**Untargeted fecal metabolite profile of horses with antimicrobial-associated diarrhea, antibiotic-treated horses without diarrhea, and untreated healthy horses**

Naturally voided feces were collected from three groups of adult horses. The first developed diarrhea while on antimicrobials in hospital. The second were hospitalized horses on the same antimicrobials for a similar duration that stayed healthy. The third were healthy, non-hospitalized horses with no recent antibiotic or anti-inflammatory use, matched to the others by diet category. Polar fecal extracts were analysed by reversed-phase liquid chromatography with high-resolution Orbitrap mass spectrometry in positive mode, and compounds were named by library matching.

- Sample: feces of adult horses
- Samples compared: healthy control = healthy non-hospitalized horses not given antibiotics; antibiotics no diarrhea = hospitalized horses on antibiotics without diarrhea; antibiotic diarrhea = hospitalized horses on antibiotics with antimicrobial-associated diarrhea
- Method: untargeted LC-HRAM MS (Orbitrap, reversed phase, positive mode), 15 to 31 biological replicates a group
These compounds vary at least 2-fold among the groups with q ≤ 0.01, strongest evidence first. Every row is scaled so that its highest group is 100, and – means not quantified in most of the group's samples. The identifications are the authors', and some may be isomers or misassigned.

Molecule	healthy control	antibiotics no diarrhea	antibiotic diarrhea
Kynurenic acid	8	43	100
(R)-Equol	100	71	7
5-Methoxyindole	100	23	18
N-Acetyltyramine	28	80	100
Daidzein	28	53	100
Methyl indole-3-acetate	28	26	100
Xanthurenic acid	34	96	100
N-Acetylleucine	43	39	100
Acetophenone	40	63	100
4-Coumaric acid	100	87	43
trans-3-Indoleacrylic acid	45	50	100
D-Tryptophan	45	51	100

Kynurenic and xanthurenic acids, both from the kynurenine branch of tryptophan metabolism, are highest in horses with diarrhea and low in untreated controls. Equol, which gut bacteria make from the soy isoflavone daidzein, is highest in controls and nearly lost in diarrheic horses, while daidzein itself is highest in the diarrheic group, consistent with loss of the bacteria that convert it. The control horses were not hospitalized and were sampled for an earlier study, and the treated horses received several different antimicrobial protocols, so housing and drug choice may contribute alongside diarrhea and antibiotic exposure.